## Tyrosine phosphorylation time course in mouse OT-I CD8+ T cells stimulated with N4 peptide–MHC-I tetramers

OT-I mice carry a transgenic T-cell receptor that recognises the ovalbumin peptide SIINFEKL (N4) presented on MHC class I. CD8+ T cells from pooled lymph nodes and spleens were expanded briefly with anti-CD3/anti-CD28, rested in IL-2, and then exposed to N4-loaded MHC-I tetramers for up to 10 minutes. Phosphopeptides were enriched on titanium dioxide and then immunoprecipitated with an anti-phosphotyrosine antibody, so the profile follows tyrosine phosphorylation in the proximal T-cell receptor signalling cascade.

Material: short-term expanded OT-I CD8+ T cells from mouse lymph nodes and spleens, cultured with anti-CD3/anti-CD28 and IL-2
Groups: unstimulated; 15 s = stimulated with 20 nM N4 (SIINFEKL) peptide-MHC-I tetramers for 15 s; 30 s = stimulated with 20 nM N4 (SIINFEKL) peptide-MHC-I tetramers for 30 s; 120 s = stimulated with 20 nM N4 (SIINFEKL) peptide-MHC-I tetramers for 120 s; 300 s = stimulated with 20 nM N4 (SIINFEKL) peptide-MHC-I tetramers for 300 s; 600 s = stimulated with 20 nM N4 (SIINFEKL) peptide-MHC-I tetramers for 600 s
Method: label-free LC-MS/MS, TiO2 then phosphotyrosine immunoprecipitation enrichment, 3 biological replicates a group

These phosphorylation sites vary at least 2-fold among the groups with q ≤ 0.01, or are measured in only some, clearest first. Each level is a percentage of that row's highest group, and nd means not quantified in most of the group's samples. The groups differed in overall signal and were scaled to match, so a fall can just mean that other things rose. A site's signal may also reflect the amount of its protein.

{"Gene name": "Mapk1", "Site": "Y185", "Protein id": "P63085", "Name": "Mitogen-activated protein kinase 1", "unstimulated": 1, "15 s": 6, "30 s": 29, "120 s": 100, "300 s": 80, "600 s": 39}
{"Gene name": "Mapk14", "Site": "Y182", "Protein id": "P47811", "Name": "Mitogen-activated protein kinase 14", "unstimulated": 22, "15 s": 9, "30 s": 14, "120 s": 91, "300 s": 100, "600 s": 61}
{"Gene name": "Cd3e", "Site": "Y181", "Protein id": "P22646", "Name": "T-cell surface glycoprotein CD3 epsilon chain", "unstimulated": 19, "15 s": 44, "30 s": 55, "120 s": 57, "300 s": 84, "600 s": 100}
{"Gene name": "Cbl", "Site": "Y672", "Protein id": "P22682", "Name": "E3 ubiquitin-protein ligase CBL", "unstimulated": 14, "15 s": 100, "30 s": 83, "120 s": 24, "300 s": 26, "600 s": 38}
{"Gene name": "Itsn2", "Site": "Y554", "Protein id": "Q9Z0R6", "Name": "Intersectin-2", "unstimulated": 38, "15 s": 34, "30 s": 30, "120 s": 43, "300 s": 91, "600 s": 100}
{"Gene name": "Cd3d", "Site": "Y149", "Protein id": "P04235", "Name": "T-cell surface glycoprotein CD3 delta chain", "unstimulated": 13, "15 s": 42, "30 s": 40, "120 s": 50, "300 s": 58, "600 s": 100}
{"Gene name": "Cbl", "Site": "Y698", "Protein id": "P22682", "Name": "E3 ubiquitin-protein ligase CBL", "unstimulated": 17, "15 s": 100, "30 s": 79, "120 s": 62, "300 s": 55, "600 s": 62}
{"Gene name": "Ptpn6", "Site": "Y536", "Protein id": "P29351", "Name": "Tyrosine-protein phosphatase non-receptor type 6", "unstimulated": 34, "15 s": 76, "30 s": 100, "120 s": 82, "300 s": 65, "600 s": 55}
{"Gene name": "Ubash3a", "Site": "Y9", "Protein id": "Q3V3E1", "Name": "Ubiquitin-associated and SH3 domain-containing protein A", "unstimulated": 38, "15 s": 80, "30 s": 96, "120 s": 93, "300 s": 100, "600 s": 69}
{"Gene name": "Septin1", "Site": "Y5", "Protein id": "P42209", "Name": "Septin-1", "unstimulated": 33, "15 s": 91, "30 s": 100, "120 s": 43, "300 s": 48, "600 s": 33}
{"Gene name": "Stat5a", "Site": "Y694", "Protein id": "P42230", "Name": "Signal transducer and activator of transcription 5A", "unstimulated": 44, "15 s": 100, "30 s": 72, "120 s": 72, "300 s": 64, "600 s": 38}
{"Gene name": "Cd247", "Site": "Y142", "Protein id": "P24161", "Name": "T-cell surface glycoprotein CD3 zeta chain", "unstimulated": 41, "15 s": 35, "30 s": 54, "120 s": 96, "300 s": 100, "600 s": 80}
{"Gene name": "Stat5b", "Site": "Y699", "Protein id": "P42232", "Name": "Signal transducer and activator of transcription 5B", "unstimulated": 54, "15 s": 100, "30 s": 87, "120 s": 90, "300 s": 70, "600 s": 44}

Phosphorylation of the CBL ubiquitin ligase at Y672 and Y698 is highest at 15 s, the ERK2 (Mapk1) activation-loop tyrosine Y185 peaks at 2 min, and p38 (Mapk14) Y182 peaks at 5 min. The ITAM tyrosines of CD3 epsilon (Y181) and CD3 delta (Y149) keep rising to 10 min, while CD3 zeta Y142 peaks at 5 min and declines at 10 min. The cells had been cultured in IL-2, which signals through STAT5, so STAT5A Y694 and STAT5B Y699 are already phosphorylated before stimulation; both are highest at 15 s and fall by 10 min.